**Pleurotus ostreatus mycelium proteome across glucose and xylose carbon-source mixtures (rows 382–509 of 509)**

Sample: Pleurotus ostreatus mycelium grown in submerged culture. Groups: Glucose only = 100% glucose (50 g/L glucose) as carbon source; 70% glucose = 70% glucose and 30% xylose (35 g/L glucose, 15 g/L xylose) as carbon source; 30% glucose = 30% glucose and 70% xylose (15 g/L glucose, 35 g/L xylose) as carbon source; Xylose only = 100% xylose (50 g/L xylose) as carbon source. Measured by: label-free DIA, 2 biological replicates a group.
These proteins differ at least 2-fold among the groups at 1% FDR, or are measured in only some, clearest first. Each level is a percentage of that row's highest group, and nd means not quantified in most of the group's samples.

| gene name | protein name | Glucose only | 70% glucose | 30% glucose | Xylose only |
| --- | --- | --- | --- | --- | --- |
| PLEOSDRAFT_1029939 | Very-long-chain (3R)-3-hydroxyacyl-CoA dehydratase | 100 | 83 | 93 | 44 |
| PLEOSDRAFT_1090002 | FHA domain-containing protein | 100 | 96 | 69 | 37 |
| PLEOSDRAFT_1109307 | Uncharacterized protein | 61 | 41 | 63 | 100 |
| COX6B | Cytochrome c oxidase subunit | 92 | 100 | 57 | 45 |
| PLEOSDRAFT_49497 | Splicing factor, CC1-like protein | 100 | 99 | 78 | 49 |
| PLEOSDRAFT_1112018 | Peptidase A1 domain-containing protein | 39 | 50 | 79 | 100 |
| SDH4 | Succinate dehydrogenase [ubiquinone] cytochrome b small subunit | 40 | 68 | 73 | 100 |
| PLEOSDRAFT_1047295 | Lanosterol 14-alpha-demethylase | 46 | 47 | 62 | 100 |
| PLEOSDRAFT_173074 | E3 SUMO-protein ligase pli1 | 36 | 42 | 42 | 100 |
| PLEOSDRAFT_1089421 | 40S ribosomal protein S8 | 100 | 81 | 60 | 45 |
| PLEOSDRAFT_1103140 | RRM domain-containing protein | 100 | 85 | 73 | 47 |
| PLEOSDRAFT_1069268 | HABP4_PAI-RBP1 domain-containing protein | 38 | 100 | 56 | 43 |
| PLEOSDRAFT_1062816 | DUF2235 domain-containing protein | 43 | 100 | 86 | nd |
| PLEOSDRAFT_1077677 | Metallophos domain-containing protein | 41 | 37 | 36 | 100 |
| PLEOSDRAFT_153474 | Aldehyde dehydrogenase (NAD(+)) | 49 | 64 | 70 | 100 |
| PLEOSDRAFT_158069 | TSPc domain-containing protein | 100 | 72 | 67 | 41 |
| PLEOSDRAFT_1045604 | Acetolactate synthase | 100 | 82 | 79 | 50 |
| PLEOSDRAFT_153711 | RRF domain-containing protein | 40 | 51 | 74 | 100 |
| PLEOSDRAFT_1097781 | SCP2 domain-containing protein | 44 | 50 | 57 | 100 |
| PLEOSDRAFT_1064731 | G-alpha-domain-containing protein | 100 | 77 | 74 | 40 |
| PLEOSDRAFT_1031557 | ESCRT-I complex subunit TSG101 | 42 | 77 | 100 | 41 |
| PLEOSDRAFT_1095042 | PKS_ER domain-containing protein | 68 | 47 | 82 | 100 |
| PLEOSDRAFT_1090865 | Mitochondrial carrier | 47 | 51 | 60 | 100 |
| PLEOSDRAFT_1032663 | Amidase domain-containing protein | 100 | 60 | 54 | 45 |
| PLEOSDRAFT_154703 | GMC_OxRdtase_N domain-containing protein | 100 | 79 | 48 | 46 |
| PLEOSDRAFT_1060211 | Argonaute-like protein | 100 | 79 | 84 | 49 |
| PLEOSDRAFT_1096037 | Plant-expansin-like protein | 42 | 60 | 100 | 48 |
| PLEOSDRAFT_1042388 | ABC transporter permease | 39 | 59 | 60 | 100 |
| PLEOSDRAFT_1068429 | Synaptobrevin homolog YKT6 | 46 | 56 | 57 | 100 |
| PLEOSDRAFT_1094621 | Peptide hydrolase | 100 | 76 | 71 | 43 |
| PLEOSDRAFT_1048324 | Ig-like domain-containing protein | 100 | 68 | 63 | 39 |
| PLEOSDRAFT_1112538 | Lactoylglutathione lyase | 58 | 49 | 55 | 100 |
| PLEOSDRAFT_1101344 | Poly [ADP-ribose] polymerase | 100 | 71 | 67 | 40 |
| PLEOSDRAFT_1088861 | Fructose-bisphosphate aldolase | 48 | 68 | 66 | 100 |
| PLEOSDRAFT_62084 | FAD-binding PCMH-type domain-containing protein | 100 | 92 | 89 | 47 |
| PLEOSDRAFT_1111975 | Signal peptidase complex catalytic subunit SEC11 | 43 | 57 | 59 | 100 |
| PLEOSDRAFT_1068398 | EF-hand | 100 | 88 | 67 | 48 |
| PLEOSDRAFT_1089796 | 60S ribosomal protein L11 | 100 | 76 | 67 | 48 |
| PLEOSDRAFT_27773 | Alpha/beta-hydrolase | 100 | 83 | 88 | 48 |
| PLEOSDRAFT_1112885 | Acetyl-CoA synthetase-like protein | 43 | 48 | 100 | 74 |
| PLEOSDRAFT_1090141 | Thioredoxin domain-containing protein | 47 | 72 | 88 | 100 |
| PLEOSDRAFT_1060760 | Jacalin-type lectin domain-containing protein | 98 | 80 | 39 | 100 |
| PLEOSDRAFT_1098760 | Cupin domain-containing protein | 47 | 53 | 100 | 91 |
| PLEOSDRAFT_1091773 | Cyclase | 61 | 48 | 60 | 100 |
| PLEOSDRAFT_1073557 | UPF0658 Golgi apparatus membrane protein C23H3.04 | 100 | 90 | 42 | 38 |
| PLEOSDRAFT_52019 | DNase I-like protein | 45 | 82 | 44 | 100 |
| PLEOSDRAFT_1052017 | BTB domain-containing protein | 47 | 46 | 63 | 100 |
| PLEOSDRAFT_1057179 | Protein kinase domain-containing protein | 63 | 41 | 100 | 90 |
| PLEOSDRAFT_1109874 | Extracellular metalloproteinase | 100 | 69 | 54 | 46 |
| PLEOSDRAFT_1074900 | Glycoside hydrolase family 3 protein | 49 | 57 | 70 | 100 |
| PLEOSDRAFT_173727 | Phenylalanine ammonia-lyase | 42 | nd | 51 | 100 |
| PLEOSDRAFT_1091903 | UBC core domain-containing protein | 45 | 42 | 52 | 100 |
| PLEOSDRAFT_1044894 | Ribos_L4_asso_C domain-containing protein | 100 | 69 | 51 | 46 |
| PLEOSDRAFT_1049697 | WD_REPEATS_REGION domain-containing protein | 100 | 76 | 85 | 45 |
| PLEOSDRAFT_1099577 | DUF4604 domain-containing protein | 100 | 89 | 62 | 44 |
| PLEOSDRAFT_1035376 | DJ-1_PfpI domain-containing protein | 43 | 100 | 96 | 79 |
| PLEOSDRAFT_1075979 | Mitochondrial ribosomal protein L11 | 47 | 49 | 46 | 100 |
| PLEOSDRAFT_1062334 | Thioredoxin reductase | 100 | 86 | 76 | 50 |
| PLEOSDRAFT_1089035 | Peptide hydrolase | 100 | 78 | 74 | 49 |
| PLEOSDRAFT_1056755 | Clathrin light chain | 100 | 86 | 70 | 49 |
| PLEOSDRAFT_1032640 | TAP42-like protein | 100 | 76 | 64 | 46 |
| PLEOSDRAFT_1088364 | NAD(P)-bd_dom domain-containing protein | 100 | 96 | 91 | 50 |
| PLEOSDRAFT_1032427 | Nudix hydrolase domain-containing protein | 48 | 73 | 100 | 51 |
| PLEOSDRAFT_1105014 | Peptidase S28 | 100 | 91 | 75 | 49 |
| PLEOSDRAFT_1101116 | Peptidase A1 domain-containing protein | 50 | 42 | 42 | 100 |
| PLEOSDRAFT_1046098 | Fiber protein | 96 | 88 | 100 | 46 |
| PLEOSDRAFT_49611 | ANK_REP_REGION domain-containing protein | 74 | 100 | 64 | 43 |
| PLEOSDRAFT_1058949 | Alpha-1,4 glucan phosphorylase | 96 | 100 | 87 | 50 |
| PLEOSDRAFT_1081132 | Phosducin domain-containing protein | 100 | 99 | 90 | 41 |
| PLEOSDRAFT_1102620 | PNPLA domain-containing protein | 48 | 74 | 100 | 47 |
| PLEOSDRAFT_1035043 | Mitochondrial ATPase complex subunit ATP10 | 41 | 61 | 72 | 100 |
| PLEOSDRAFT_52988 | Methyltransferase | 47 | 63 | 66 | 100 |
| PLEOSDRAFT_1058252 | Peptidyl-prolyl cis-trans isomerase | 49 | 58 | 65 | 100 |
| PLEOSDRAFT_1089538 | Phosphoenolpyruvate carboxykinase (ATP) | 100 | 72 | 48 | 61 |
| PLEOSDRAFT_1070894 | 60S ribosomal protein L36 | 100 | 62 | 42 | 41 |
| PLEOSDRAFT_1089493 | Peptidase C15, pyroglutamyl peptidase I-like protein | 48 | 57 | 59 | 100 |
| PLEOSDRAFT_1038450 | Cytochrome c oxidase assembly factor 3 | 47 | 71 | 77 | 100 |
| PLEOSDRAFT_1055401 | Ribosomal_L18_c domain-containing protein | 100 | 76 | 60 | 50 |
| PLEOSDRAFT_1111706 | SH3 domain-containing protein | 84 | 100 | 71 | 46 |
| PLEOSDRAFT_1033008 | DNA damage-binding protein 1 | 100 | 55 | 60 | 44 |
| PLEOSDRAFT_1112903 | Zn(2)-C6 fungal-type domain-containing protein | 100 | 91 | 93 | 49 |
| PLEOSDRAFT_1061613 | Cerato-platanin | 100 | 78 | 41 | 45 |
| PLEOSDRAFT_1089888 | Peptidase A1 domain-containing protein | 60 | 49 | 99 | 100 |
| PLEOSDRAFT_3428 | AB hydrolase-1 domain-containing protein | 100 | 66 | 45 | 54 |
| PLEOSDRAFT_1096328 | C2H2-type domain-containing protein | 77 | 100 | 83 | 48 |
| PLEOSDRAFT_185836 | Ribonuclease T(2) | 56 | 100 | 85 | 43 |
| PLEOSDRAFT_1099184 | Abhydrolase_3 domain-containing protein | 100 | 88 | 78 | 49 |
| PLEOSDRAFT_1089539 | Phosphoenolpyruvate carboxykinase | 100 | 68 | 48 | 79 |
| PLEOSDRAFT_1112875 | 40S ribosomal protein S23 | 100 | 62 | 54 | 43 |
| PLEOSDRAFT_30852 | 54S ribosomal protein L49 | 50 | 49 | 44 | 100 |
| PLEOSDRAFT_1016358 | KOW domain-containing protein | 100 | 66 | 50 | 53 |
| PLEOSDRAFT_1113795 | Citrate synthase | 45 | 56 | 56 | 100 |
| PLEOSDRAFT_1056572 | Ribosomal protein S6 | 50 | 53 | 63 | 100 |
| PLEOSDRAFT_43137 | G3BP-like protein | 49 | 65 | 67 | 100 |
| PLEOSDRAFT_1099030 | HABP4_PAI-RBP1 domain-containing protein | 91 | 100 | 69 | 49 |
| PLEOSDRAFT_14441 | Asparagine--tRNA ligase | 100 | 63 | 93 | 47 |
| PLEOSDRAFT_1066156 | Ribosomal protein L37 | 100 | 58 | 49 | 46 |
| PLEOSDRAFT_1102869 | IF3_C domain-containing protein | 47 | 52 | 78 | 100 |
| PLEOSDRAFT_1053317 | RRM domain-containing protein | 46 | 59 | 88 | 100 |
| PLEOSDRAFT_1097411 | Non-specific serine/threonine protein kinase | 100 | 70 | 48 | 64 |
| PLEOSDRAFT_1078816 | Carboxylic ester hydrolase | 46 | 46 | 55 | 100 |
| PLEOSDRAFT_1097832 | SUN domain-containing protein | 100 | 69 | 83 | 49 |
| PLEOSDRAFT_1036613 | ArAE_2_N domain-containing protein | 100 | 61 | 67 | 47 |
| PLEOSDRAFT_1067243 | Alcohol oxidase | 49 | 50 | 53 | 100 |
| PLEOSDRAFT_156968 | Cystathionine gamma-synthase | 76 | 47 | 68 | 100 |
| PLEOSDRAFT_51148 | SEC7 domain-containing protein | 100 | 58 | 67 | 45 |
| PLEOSDRAFT_1076482 | Glycoside hydrolase family 16 protein | 69 | 55 | 46 | 100 |
| PLEOSDRAFT_1112402 | Protein phosphatase inhibitor 2 | 47 | 100 | 79 | 70 |
| PLEOSDRAFT_1101734 | Tudor domain-containing protein | 47 | 78 | 100 | 49 |
| PLEOSDRAFT_1094427 | J domain-containing protein | 49 | 93 | 100 | 47 |
| PLEOSDRAFT_1064420 | 1-acyl-sn-glycerol-3-phosphate acyltransferase | 75 | 100 | 72 | 49 |
| PLEOSDRAFT_1044314 | NAD(P)H-hydrate epimerase | 48 | 51 | 56 | 100 |
| PLEOSDRAFT_1057861 | Peptidylprolyl isomerase | 51 | 53 | 45 | 100 |
| PLEOSDRAFT_1060405 | Glycosyltransferase family 69 protein | 100 | 54 | 50 | 54 |
| PLEOSDRAFT_1088261 | Ribosomal protein L19 | 100 | 66 | 50 | 55 |
| PLEOSDRAFT_1063138 | BHLH domain-containing protein | 100 | 70 | 59 | 49 |
| PLEOSDRAFT_1064355 | Ribosomal_L2_C domain-containing protein | 100 | 73 | 49 | 47 |
| PLEOSDRAFT_1111332 | DUF4149 domain-containing protein | 100 | 100 | 73 | 50 |
| PLEOSDRAFT_62129 | Phosphoglycerate mutase-like protein | 63 | 47 | 70 | 100 |
| PLEOSDRAFT_1075103 | Pal1-domain-containing protein | 61 | 84 | 100 | 48 |
| PLEOSDRAFT_60725 | Uncharacterized protein | 48 | 60 | 57 | 100 |
| PLEOSDRAFT_1112094 | cwf21 domain-containing protein | 63 | 100 | 48 | 90 |
| PLEOSDRAFT_160139 | IgA peptidase M64-domain-containing protein | 100 | 66 | 58 | 50 |
| PLEOSDRAFT_1114185 | Palmitoyltransferase | 100 | 80 | 76 | 50 |
| PLEOSDRAFT_34675 | Cytochrome P450 | 48 | 100 | 62 | 62 |
| PLEOSDRAFT_1101374 | WD_REPEATS_REGION domain-containing protein | 67 | 100 | 98 | 48 |
| PLEOSDRAFT_1032388 | TPR_REGION domain-containing protein | 100 | 79 | 90 | 48 |
| PLEOSDRAFT_1079512 | Protein YIF1 | 100 | 74 | 80 | 50 |